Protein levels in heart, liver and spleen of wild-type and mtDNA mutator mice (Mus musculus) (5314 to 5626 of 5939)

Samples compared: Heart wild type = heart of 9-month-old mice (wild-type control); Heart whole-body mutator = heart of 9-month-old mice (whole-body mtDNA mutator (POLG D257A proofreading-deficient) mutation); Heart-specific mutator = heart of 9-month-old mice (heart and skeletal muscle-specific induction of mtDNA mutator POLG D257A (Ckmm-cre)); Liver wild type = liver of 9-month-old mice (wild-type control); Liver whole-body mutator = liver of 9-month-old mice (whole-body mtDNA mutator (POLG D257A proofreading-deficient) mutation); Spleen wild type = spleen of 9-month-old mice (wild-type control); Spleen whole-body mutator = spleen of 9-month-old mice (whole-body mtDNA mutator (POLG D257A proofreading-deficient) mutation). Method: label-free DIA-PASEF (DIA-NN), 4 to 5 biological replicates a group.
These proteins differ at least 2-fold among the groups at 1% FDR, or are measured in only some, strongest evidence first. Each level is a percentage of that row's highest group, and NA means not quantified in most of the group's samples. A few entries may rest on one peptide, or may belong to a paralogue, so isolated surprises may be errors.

gene	protein name	Heart wild type	Heart whole-body mutator	Heart-specific mutator	Liver wild type	Liver whole-body mutator	Spleen wild type	Spleen whole-body mutator
Rexo2	Oligoribonuclease, mitochondrial	49	63	58	52	50	78	100
F8TZM2	Polyprotein	NA	NA	NA	81	58	100	50
Ighv9-3	Immunoglobulin heavy variable V9-3	NA	72	100	79	98	62	33
Stap2	Signal-transducing adaptor protein 2	94	58	79	100	98	45	NA
Msh5	MutS protein homolog 5	85	88	100	96	73	49	54
Wdhd1	WD repeat and HMG-box DNA-binding protein 1	91	NA	NA	NA	NA	46	100
Irf2	Interferon regulatory factor 2	NA	NA	NA	36	45	100	60
Siae	Sialate O-acetylesterase	55	51	37	94	100	46	59
Ddx59	Probable ATP-dependent RNA helicase DDX59	NA	NA	NA	41	43	100	80
Alas2	5-aminolevulinate synthase, erythroid-specific, mitochondrial	NA	NA	NA	64	37	47	100
Accs	1-aminocyclopropane-1-carboxylate synthase-like protein 1	90	89	100	59	53	57	49
Zdhhc21	Palmitoyltransferase ZDHHC21	NA	NA	35	58	56	58	100
Erfe	Erythroferrone	NA	NA	NA	NA	40	NA	100
Scamp5	Secretory carrier-associated membrane protein 5	100	88	82	69	74	53	48
Mbd2	Methyl-CpG-binding domain protein 2	56	60	75	51	46	100	96
Ngdn	Neuroguidin	NA	NA	NA	39	35	73	100
Lrrc41	Leucine-rich repeat-containing protein 41	NA	NA	NA	96	100	47	66
Pank2	Pantothenate kinase 2, mitochondrial	35	44	73	100	89	90	75
Snap23	Synaptosomal-associated protein 23	48	51	41	47	43	70	100
Syap1	Synapse-associated protein 1	45	61	50	100	79	67	77
Cwf19l2	CWF19-like protein 2	52	46	NA	78	67	88	100
Haghl	Hydroxyacylglutathione hydrolase-like protein	88	NA	100	NA	44	46	39
Adcy9	Adenylate cyclase type 9	100	89	93	73	84	50	64
Gm2663	Predicted gene 2663	64	100	80	63	45	58	35
Ifnar2	Interferon alpha/beta receptor 2	76	100	84	40	53	91	86
Ankhd1	Ankyrin repeat and KH domain containing 1	61	45	48	71	60	89	100
Smc4	Structural maintenance of chromosomes protein 4	NA	34	NA	36	32	49	100
Igkv6-29	Immunoglobulin kappa chain variable 6-29	NA	NA	64	100	NA	54	24
Mpg	DNA-3-methyladenine glycosylase	NA	NA	NA	52	49	100	99
Cnot3	CCR4-NOT transcription complex subunit 3	51	50	59	56	50	94	100
2900026A02Rik	RIKEN cDNA 2900026A02 gene	59	74	81	100	72	42	54
Rab30	Ras-related protein Rab-30	NA	61	48	97	92	100	59
Kmt2d	Histone-lysine N-methyltransferase 2D	58	NA	NA	65	35	100	100
Rab3d	Ras-related protein Rab-3D	48	83	56	46	45	73	100
Cuta	Protein CutA	96	100	98	54	40	69	47
Vamp4	Vesicle-associated membrane protein 4	62	57	63	49	45	100	76
Vrk2	Serine/threonine-protein kinase VRK2	NA	54	NA	50	49	100	96
Znf652	Zinc finger protein 652	46	NA	NA	36	40	100	78
Sod1	Superoxide dismutase [Cu-Zn]	57	64	59	100	80	39	35
Fam169b	Protein FAM169B	NA	NA	NA	91	100	45	NA
Ndst1	Bifunctional heparan sulfate N-deacetylase/N-sulfotransferase 1	NA	53	NA	100	92	38	38
Nbn	Nibrin	NA	38	56	63	64	83	100
Ushbp1	Harmonin-binding protein USHBP1	100	77	NA	NA	NA	NA	27
Rasgrf1	Ras-specific guanine nucleotide-releasing factor 1	66	72	68	100	99	43	43
Cd19	B-lymphocyte antigen CD19	NA	NA	NA	NA	NA	100	41
Pold4	Polymerase (DNA-directed), delta 4	NA	NA	NA	NA	NA	100	45
Tp53	Cellular tumor antigen p53	NA	NA	NA	43	NA	81	100
Incenp	Inner centromere protein	NA	NA	NA	NA	NA	41	100
Slco1a1	Solute carrier organic anion transporter family member 1A1	NA	NA	NA	100	27	NA	NA
Rnf141	RING finger protein 141	NA	NA	NA	100	91	44	71
Cmss1	Protein CMSS1	NA	NA	NA	44	43	55	100
Slc4a1ap	Solute carrier family 4 (anion exchanger), member 1, adaptor protein	57	40	43	56	51	100	77
Akr1c20	Akr1c20 protein	NA	NA	NA	90	100	40	NA
Ninj1	Ninjurin-1	NA	NA	NA	100	78	50	NA
Tle5	TLE family member 5	NA	61	100	65	51	62	48
Lnx2	Ligand of Numb protein X 2	NA	100	NA	66	72	41	40
Sigirr	Single Ig IL-1-related receptor	70	28	39	100	76	42	31
Masp1	Mannan-binding lectin serine protease 1	70	58	79	89	100	NA	38
Myl12a	Myosin, light chain 12A, regulatory, non-sarcomeric	45	54	58	50	52	97	100
Tmem35b	Transmembrane protein 35B	NA	NA	NA	100	98	57	43
Pik3ip1	Phosphoinositide-3-kinase-interacting protein 1	87	100	78	NA	NA	53	32
Myo3b	Myosin-IIIb	45	NA	NA	92	100	NA	NA
Col1a1	Collagen alpha-1(I) chain	96	100	84	64	34	51	28
Anapc16	Anaphase-promoting complex subunit 16	NA	NA	NA	55	36	67	100
Wdr3	WD repeat-containing protein 3	NA	65	NA	41	44	65	100
Stx12	Syntaxin-12	79	100	82	46	53	59	71
Gpx8	Probable glutathione peroxidase 8	100	93	84	NA	NA	55	40
Npr1	Atrial natriuretic peptide receptor 1	85	100	97	77	80	51	43
Slc35a1	CMP-sialic acid transporter	NA	NA	NA	100	89	54	46
Taf7	Transcription initiation factor TFIID subunit 7	NA	NA	NA	68	41	100	76
Ube2t	Ubiquitin-conjugating enzyme E2 T	NA	NA	NA	NA	NA	42	100
Ino80b	INO80 complex subunit B	NA	NA	NA	41	35	100	97
Pxdc1	PX domain-containing protein 1	NA	NA	NA	100	92	42	NA
Bank1	B-cell scaffold protein with ankyrin repeats	NA	NA	NA	NA	17	100	38
Cep170b	Centrosomal protein of 170 kDa protein B	NA	NA	NA	100	96	36	38
Nectin2	Nectin-2	96	78	81	100	84	47	44
Mroh4	Maestro heat-like repeat family member 4	NA	NA	NA	NA	100	36	48
Rnf149	E3 ubiquitin-protein ligase RNF149	NA	NA	NA	100	92	NA	43
Mphosph8	M-phase phosphoprotein 8	NA	NA	NA	55	49	100	100
Otud6b	Deubiquitinase OTUD6B	82	100	83	62	55	48	61
Slco1a4	Solute carrier organic anion transporter family member 1A4	NA	NA	NA	38	100	NA	NA
Foxn3	Forkhead box protein N3	NA	NA	NA	70	46	100	62
Rbm5	RNA-binding protein 5	64	49	NA	51	47	98	100
Calcoco1	Calcium-binding and coiled-coil domain-containing protein 1	89	100	76	42	43	71	61
Ugt3a1	UDP-glucuronosyltransferase 3A1	NA	NA	15	100	77	65	NA
Ighv6-6	Immunoglobulin heavy variable 6-6	100	44	61	52	35	70	50
Clec3b	Tetranectin	84	76	100	86	64	59	47
Cwc22	Pre-mRNA-splicing factor CWC22 homolog	42	65	55	60	57	93	100
Scaf11	SR-related CTD-associated factor 11	45	51	38	56	49	100	97
Jmjd1c	Probable JmjC domain-containing histone demethylation protein 2C	NA	53	45	49	47	93	100
Ube2j1	Ubiquitin-conjugating enzyme E2 J1	57	48	65	88	77	100	85
Pcyt1a	Choline-phosphate cytidylyltransferase A	74	65	73	88	100	50	89
Osbp2	Oxysterol-binding protein 2	86	91	87	100	72	47	55
Pex39	Peroxisomal biogenesis factor 39	63	65	51	100	89	36	37
Spindoc	Spindlin interactor and repressor of chromatin-binding protein	NA	NA	NA	NA	NA	100	35
Plxnd1	Plexin-D1	79	59	90	100	NA	44	36
Orm2	Alpha-1-acid glycoprotein 2	74	100	80	NA	40	39	30
6030458C11Rik	RIKEN cDNA 6030458C11 gene	NA	53	NA	35	49	84	100
2810408A11Rik	2810408A11Rik protein	73	100	99	37	46	83	68
Mef2c	Myocyte-specific enhancer factor 2C	NA	NA	NA	NA	NA	100	43
Ccdc9	Coiled-coil domain-containing protein 9	49	53	54	51	53	100	84
Sltm	SAFB-like transcription modulator	73	46	50	67	61	100	80
Hspa13	Heat shock 70 kDa protein 13	39	26	38	100	82	60	52
Sirt7	NAD-dependent protein deacetylase sirtuin-7	NA	NA	NA	41	NA	100	63
Lrch1	Leucine-rich repeat and calponin homology domain-containing protein 1	63	51	49	44	44	100	76
Nol8	Nucleolar protein 8	48	58	30	49	42	73	100
Phrf1	PHD and RING finger domain-containing protein 1	NA	NA	NA	NA	45	81	100
Mboat2	Membrane-bound glycerophospholipid O-acyltransferase 2	87	100	NA	NA	NA	32	43
Trim56	E3 ubiquitin-protein ligase TRIM56	49	64	60	89	93	89	100
Cnot2	CCR4-NOT transcription complex subunit 2	100	NA	NA	32	38	45	39
Fut11	GDP-fucose protein O-fucosyltransferase 4	63	100	54	39	55	48	56
Nom1	Nucleolar MIF4G domain-containing protein 1	NA	NA	NA	46	54	85	100
Mrtfa	Myocardin-related transcription factor A	NA	NA	NA	61	42	100	88
Srek1	Splicing regulatory glutamine/lysine-rich protein 1	50	44	53	59	52	75	100
Atg4c	Cysteine protease ATG4C	NA	NA	NA	NA	100	43	47
Trit1	tRNA dimethylallyltransferase	NA	93	100	58	76	45	43
Inip	SOSS complex subunit C	53	38	NA	50	43	100	84
Slc38a7	Sodium-coupled neutral amino acid transporter 7	NA	50	43	87	100	55	82
Prrx1	Paired mesoderm homeobox protein 1	NA	100	61	NA	NA	35	NA
Gtf2e2	General transcription factor IIE subunit 2	34	53	47	74	70	85	100
Dbndd2	Dysbindin domain-containing protein 2	NA	100	100	48	40	60	95
Pak4	Serine/threonine-protein kinase PAK 4	NA	49	NA	94	100	59	68
Capzb	F-actin-capping protein subunit beta	60	55	66	46	51	100	84
Chek1	Serine/threonine-protein kinase Chk1	NA	NA	NA	NA	NA	41	100
Cox10	Protoheme IX farnesyltransferase, mitochondrial	99	95	100	NA	NA	NA	43
Dtnb	Dystrobrevin beta	NA	NA	NA	87	100	34	44
Tm7sf3	Transmembrane 7 superfamily member 3	NA	NA	NA	46	53	48	100
Usp2	Ubiquitin carboxyl-terminal hydrolase 2	100	59	79	47	34	NA	NA
Taok2	Serine/threonine-protein kinase TAO2	NA	NA	NA	67	38	86	100
Cwc15	Spliceosome-associated protein CWC15 homolog	NA	49	NA	39	37	100	57
Exosc1	Exosome complex component CSL4	NA	75	50	80	78	100	96
Bud13	BUD13 homolog	85	83	64	38	42	100	87
Fbln1	Fibulin-1	93	83	100	77	70	49	58
Myot	Myotilin	90	55	100	NA	NA	NA	NA
Mdn1	Midasin	43	NA	47	39	41	64	100
Abcc10	ATP-binding cassette sub-family C member 10	99	69	100	NA	NA	53	46
Yju2	Splicing factor YJU2	NA	NA	NA	45	44	100	95
Satb1	DNA-binding protein SATB1	NA	NA	NA	NA	NA	100	45
Pagr1a	PAXIP1-associated glutamate-rich protein 1A	68	78	60	52	43	100	88
Mgme1	Mitochondrial genome maintenance exonuclease 1	76	100	74	65	91	49	80
Chaf1a	Chromatin assembly factor 1 subunit A	NA	NA	NA	NA	NA	43	100
Pdcd5	Programmed cell death protein 5	100	79	91	64	45	81	91
Wwp2	NEDD4-like E3 ubiquitin-protein ligase WWP2	42	38	NA	41	65	77	100
Ipo13	Importin-13	90	61	100	47	43	57	50
C1galt1	Glycoprotein-N-acetylgalactosamine 3-beta-galactosyltransferase 1	NA	NA	NA	100	85	45	58
Spry4	Protein sprouty homolog 4	NA	83	100	54	NA	37	64
rp9	Retinitis pigmentosa 9 protein homolog	100	62	71	51	46	95	69
Themis	Protein THEMIS	NA	NA	NA	NA	NA	100	40
Lrrc8d	Volume-regulated anion channel subunit LRRC8D	NA	88	100	80	74	43	49
Cdkn2c	Cyclin-dependent kinase 4 inhibitor C	50	65	46	39	48	100	82
Rexo4	RNA exonuclease 4	NA	NA	NA	56	48	100	96
Hspa2	Heat shock-related 70 kDa protein 2	84	97	79	49	68	100	70
Bcorl1	BCL-6 corepressor-like protein 1	NA	NA	NA	37	45	79	100
Usp40	Ubiquitin carboxyl-terminal hydrolase 40	NA	NA	93	100	84	49	46
Eloa	Elongin-A	48	56	61	71	74	100	98
Maged2	Melanoma-associated antigen D1	76	100	88	47	41	59	80
Lrg1	Leucine-rich HEV glycoprotein	77	100	72	42	60	41	66
Neil1	Endonuclease 8-like 1	NA	NA	NA	38	37	100	44
Ptgds	Prostaglandin-H2 D-isomerase	61	100	42	NA	NA	NA	NA
Igfbp4	Insulin-like growth factor-binding protein 4	NA	NA	NA	83	100	47	43
Pigq	Phosphatidylinositol N-acetylglucosaminyltransferase subunit Q	NA	NA	NA	41	NA	59	100
Fpgs	Folylpolyglutamate synthase, mitochondrial	NA	NA	50	100	87	56	81
Sumo3	Small ubiquitin-related modifier 3	NA	NA	NA	44	49	100	81
Nr2c2	Nuclear receptor subfamily 2 group C member 2	NA	NA	NA	39	55	98	100
Ssx2ip	Afadin- and alpha-actinin-binding protein	NA	NA	NA	NA	NA	30	100
Rab39a	Ras-related protein Rab-39A	NA	NA	NA	NA	100	40	31
Polr2m	DNA-directed RNA polymerase II subunit GRINL1A	71	61	76	50	49	100	87
Alg14	UDP-N-acetylglucosamine transferase subunit ALG14	45	34	38	100	100	63	63
Robo2	Roundabout homolog 2	NA	NA	NA	100	NA	65	46
Herpud1	Homocysteine-responsive endoplasmic reticulum-resident ubiquitin-like domain member 1 protein	NA	NA	NA	100	74	42	41
Aurkb	Aurora kinase B	NA	NA	NA	NA	NA	43	100
Pcid2	PCI domain-containing protein 2	63	54	45	72	78	100	93
Aurka	Aurora kinase A	NA	NA	100	NA	NA	42	76
Trmt1	tRNA (guanine(26)-N(2))-dimethyltransferase	42	63	54	64	62	67	100
Znf592	Zinc finger protein 592	NA	NA	NA	54	43	100	86
Ermap	Erythroid membrane-associated protein	48	NA	39	NA	NA	53	100
Inpp5b	Type II inositol 1,4,5-trisphosphate 5-phosphatase	47	58	45	74	83	100	100
Rapgef2	Rap guanine nucleotide exchange factor 2	100	69	82	60	48	54	47
Psmd9	26S proteasome non-ATPase regulatory subunit 9	54	49	51	75	100	56	85
Phf2	Lysine-specific demethylase PHF2	54	55	71	55	44	100	80
Nt5c1a	Cytosolic 5'-nucleotidase 1A	85	62	77	30	35	100	48
Bak1	Bcl-2 homologous antagonist/killer	50	71	60	48	63	66	100
Mlh1	DNA mismatch repair protein Mlh1	NA	NA	NA	44	48	70	100
Ipcef1	Interactor protein for cytohesin exchange factors 1	NA	NA	NA	NA	NA	100	45
Txlna	Alpha-taxilin	53	44	43	74	61	72	100
Erich1	Glutamate rich 1	NA	NA	NA	40	NA	100	81
Polr3c	DNA-directed RNA polymerase III subunit RPC3	NA	NA	57	50	44	96	100
Rsl24d1	Probable ribosome biogenesis protein RLP24	NA	NA	NA	49	59	66	100
Scaf1	Splicing factor, arginine/serine-rich 19	46	52	NA	63	60	100	99
St3gal6	Type 2 lactosamine alpha-2,3-sialyltransferase	NA	91	75	NA	NA	45	100
Ghr	Growth hormone receptor	NA	NA	46	100	72	NA	NA
Phf11	PHD finger protein 11	100	76	68	30	58	53	52
Clcn7	H(+)/Cl(-) exchange transporter 7	100	79	83	50	61	65	68
Frmd4a	FERM domain-containing protein 4A	NA	NA	NA	NA	NA	44	100
Utp4	U3 small nucleolar RNA-associated protein 4 homolog	38	47	40	59	62	69	100
Cd5l	CD5 antigen-like	100	51	97	84	77	77	46
Zc3hc1	Zinc finger C3HC-type protein 1	57	54	49	82	91	81	100
Atf2	Cyclic AMP-dependent transcription factor ATF-2	47	46	42	57	55	91	100
Prc1	Protein regulator of cytokinesis 1	NA	NA	NA	NA	NA	39	100
Clock	Circadian locomoter output cycles protein kaput	NA	NA	NA	90	100	44	45
Bfar	Bifunctional apoptosis regulator	46	61	66	95	100	56	74
Cxxc1	CXXC-type zinc finger protein 1	NA	NA	NA	49	46	100	93
Vamp2	Vesicle-associated membrane protein 2	84	100	77	NA	NA	42	34
Fpr2	Formyl peptide receptor 2	NA	NA	NA	NA	50	100	75
Raph1	Ras association (RalGDS/AF-6) and pleckstrin homology domains 1	100	62	90	74	78	53	48
P2ry12	P2Y purinoceptor 12	NA	NA	NA	NA	NA	100	44
Sh2d4a	SH2 domain-containing protein 4A	95	100	71	46	42	61	54
Otud3	OTU domain-containing protein 3	100	91	77	93	87	43	62
Akt1s1	Proline-rich AKT1 substrate 1	87	94	79	100	73	46	42
Thada	tRNA (32-2'-O)-methyltransferase regulator THADA	46	36	NA	46	55	60	100
Nap1l4	Nucleosome assembly protein 1-like 4	91	100	89	50	51	85	87
Cdadc1	Cytidine and dCMP deaminase domain-containing protein 1	NA	NA	NA	91	100	49	49
Cnpy3	Protein canopy homolog 3	59	49	38	97	100	98	90
Bcor	BCL-6 corepressor	NA	NA	NA	NA	45	77	100
Ikzf1	DNA-binding protein Ikaros	NA	NA	NA	NA	NA	100	66
Stat4	Signal transducer and activator of transcription 4	NA	NA	NA	NA	NA	100	49
Akap8l	A-kinase anchor protein 8-like	71	74	74	54	47	100	86
Rnf126	E3 ubiquitin-protein ligase RNF126	46	44	43	60	50	72	100
Enpp6	Glycerophosphocholine cholinephosphodiesterase ENPP6	79	100	81	69	88	NA	40
Mgmt	Methylated-DNA--protein-cysteine methyltransferase	52	51	46	100	67	64	58
Slamf7	SLAM family member 7	NA	NA	NA	NA	NA	100	36
Rgcc	Regulator of cell cycle RGCC	100	92	90	NA	NA	48	47
Tspan14	Tetraspanin-14	52	62	49	65	61	100	96
Tnip2	TNFAIP3-interacting protein 2	NA	NA	71	35	69	100	82
Ncoa7	Nuclear receptor coactivator 7	NA	NA	NA	NA	35	58	100
Klhl22	Kelch-like protein 22	100	96	92	99	79	46	70
Tnfsf11	Tumor necrosis factor ligand superfamily member 11	75	100	99	NA	75	NA	46
Map6	Microtubule-associated protein 6	100	90	91	NA	NA	59	47
Prrc2a	Protein PRRC2A	48	57	54	60	57	94	100
Tppp	Tubulin polymerization-promoting protein	96	100	89	68	68	75	45
Pus7l	Pseudouridylate synthase PUS7L	NA	NA	NA	43	58	93	100
Pnp2	Purine nucleoside phosphorylase	56	58	51	45	43	83	100
Tom1l1	TOM1-like protein 1	74	69	69	81	65	50	100
Dna2	DNA replication ATP-dependent helicase/nuclease DNA2	NA	NA	NA	NA	NA	49	100
Noc4l	Nucleolar complex protein 4 homolog	44	NA	NA	53	58	67	100
Hdac7	Histone deacetylase 7	71	91	76	33	NA	100	83
Tspan8	Tetraspanin-8	98	89	99	51	42	100	58
Gfi1b	Zinc finger protein Gfi-1b	NA	NA	NA	NA	NA	33	100
Dsn1	Kinetochore-associated protein DSN1 homolog	NA	NA	NA	NA	NA	46	100
Igkv14-100	Immunoglobulin kappa chain variable 14-100	58	63	100	49	45	94	36
Gm58662	Predicted gene, 58662	NA	NA	NA	NA	39	79	100
Xpc	DNA repair protein complementing XP-C cells homolog	NA	32	43	98	100	75	53
Ttc5	Tetratricopeptide repeat protein 5	NA	NA	78	46	49	100	92
Nppa	Natriuretic peptides A	37	100	27	NA	NA	NA	NA
Foxp1	Forkhead box protein P1	NA	NA	NA	35	42	100	49
Ubqln4	Ubiquilin-4	95	100	87	57	47	71	79
Cdan1	Codanin-1	55	36	48	54	52	82	100
Gpc6	Glypican-6	68	100	74	63	71	64	46
Syn1	Synapsin-1	100	78	93	NA	NA	46	NA
Rbis	Ribosomal biogenesis factor	NA	NA	95	54	41	93	100
Ighd	Immunoglobulin heavy constant delta	NA	NA	NA	NA	NA	100	27
Otulinl	Inactive ubiquitin thioesterase OTULINL	NA	NA	NA	48	NA	100	71
Prxl2c	Peroxiredoxin-like 2C	NA	100	NA	74	81	NA	46
Mettl14	N(6)-adenosine-methyltransferase non-catalytic subunit METTL14	NA	NA	NA	55	44	100	99
Shcbp1	SHC SH2 domain-binding protein 1	NA	NA	NA	NA	NA	43	100
Arl5a	ADP-ribosylation factor-like protein 5A	NA	92	39	100	92	71	58
Hsd17b6	17-beta-hydroxysteroid dehydrogenase type 6	NA	NA	NA	51	100	NA	NA
Nkrf	NF-kappa-B-repressing factor	NA	NA	NA	47	53	73	100
Nacc1	Nucleus accumbens-associated protein 1	NA	NA	NA	59	48	100	92
Cabyr	Calcium-binding tyrosine phosphorylation-regulated protein	90	78	100	66	49	69	60
Gse1	Genetic suppressor element 1	NA	NA	61	44	34	55	100
Ankrd54	Ankyrin repeat domain-containing protein 54	NA	46	NA	80	62	100	87
Brd2	Bromodomain-containing protein 2	65	60	47	49	46	100	77
Fnbp4	Formin-binding protein 4	47	60	45	48	48	88	100
Arhgap9	ArhGAP9	NA	NA	NA	NA	33	100	75
Slc1a4	Neutral amino acid transporter A	NA	NA	NA	100	65	31	97
Gm10364	glyceraldehyde-3-phosphate dehydrogenase (phosphorylating)	100	NA	NA	NA	35	NA	NA
Myo7a	Unconventional myosin-VIIa	NA	NA	NA	94	100	46	67
Slc1a2	Excitatory amino acid transporter 2	NA	NA	NA	69	100	NA	36
Lrrc32	Transforming growth factor beta activator LRRC32	NA	NA	NA	NA	39	52	100
Adprm	Manganese-dependent ADP-ribose/CDP-alcohol diphosphatase	NA	NA	NA	100	93	76	48
Spin1	Spindlin-1	NA	NA	55	47	46	100	60
Ids	Iduronate 2-sulfatase	NA	NA	NA	47	NA	100	56
Zc3h18	Zinc finger CCCH domain-containing protein 18	45	43	50	62	61	100	85
Trim14	Tripartite motif-containing protein 14	NA	NA	NA	100	82	65	61
Sgsh	Mutant heparan N-sulfatase	NA	50	51	53	46	100	47
Cmpk2	UMP-CMP kinase 2, mitochondrial	67	75	68	49	67	100	75
Apol8	Apolipoprotein L 8	NA	NA	NA	NA	NA	38	100
Sin3b	Paired amphipathic helix protein Sin3b	NA	88	58	46	60	100	88
Bhlhe40	Class E basic helix-loop-helix protein 40	NA	NA	NA	100	76	53	33
Ube2c	Ubiquitin-conjugating enzyme E2 C	NA	NA	NA	NA	NA	47	100
Phip	PH-interacting protein	39	94	65	47	49	100	87
Nhej1	Non-homologous end-joining factor 1	NA	NA	NA	61	61	100	32
Fam83h	Protein FAM83H	NA	NA	65	100	97	43	NA
Actr8	Actin-related protein 8	51	60	48	69	70	100	89
Slc6a9	Sodium- and chloride-dependent glycine transporter 1	NA	NA	NA	65	49	46	100
Rce1	CAAX prenyl protease 2	77	40	100	57	38	65	55
Kif20a	Kinesin-like protein KIF20A	NA	NA	NA	NA	NA	46	100
Mettl16	RNA N(6)-adenosine-methyltransferase METTL16	44	52	48	52	59	84	100
Cpne2	Copine-2	NA	41	NA	54	54	58	100
Rrp8	Ribosomal RNA-processing protein 8	NA	NA	NA	47	50	100	97
Tor2a	Torsin-2A	63	56	64	90	100	55	48
Loxl1	Lysyl oxidase homolog 1	NA	49	43	NA	NA	100	97
Camk2a	Calcium/calmodulin-dependent protein kinase type II subunit alpha	98	70	100	NA	NA	NA	NA
Repin1	DNA-binding protein REPIN1	NA	NA	NA	100	87	NA	48
Cxcl12	Stromal cell-derived factor 1	NA	100	NA	45	59	98	84
Polr1d	DNA-directed RNA polymerases I and III subunit RPAC2	NA	NA	65	46	46	78	100
Optn	Optineurin	81	100	66	47	44	48	82
Mtfr1	Mitochondrial fission regulator 1	87	NA	70	100	92	47	40
Epb42	Protein 4.2	100	64	98	64	44	93	96
Tdrp	Testis development-related protein	80	71	92	99	99	100	42
Ercc1	DNA excision repair protein ERCC-1	NA	NA	74	57	45	100	76
Acap1	Arf-GAP with coiled-coil, ANK repeat and PH domain-containing protein 1	NA	NA	NA	NA	NA	100	56
Ccna2	Cyclin-A2	NA	NA	NA	NA	64	45	100
Txn	Thioredoxin	61	49	52	100	90	87	85
Mzb1	Marginal zone B- and B1-cell-specific protein	NA	NA	NA	NA	NA	100	27
Arhgef18	Rho guanine nucleotide exchange factor 18	60	54	48	72	63	100	58
Mov10	Putative helicase MOV-10	67	92	55	100	97	35	39
Aftph	Aftiphilin	49	54	40	74	63	100	87
Q91Z58	Uncharacterized protein C6orf132 homolog	56	43	58	80	62	100	83
Zdhhc20	Palmitoyltransferase ZDHHC20	NA	49	NA	47	50	100	83
Edf1	Endothelial differentiation-related factor 1	49	51	53	95	70	100	91
Fem1aa	Protein fem-1 homolog A-A	100	75	96	NA	48	NA	NA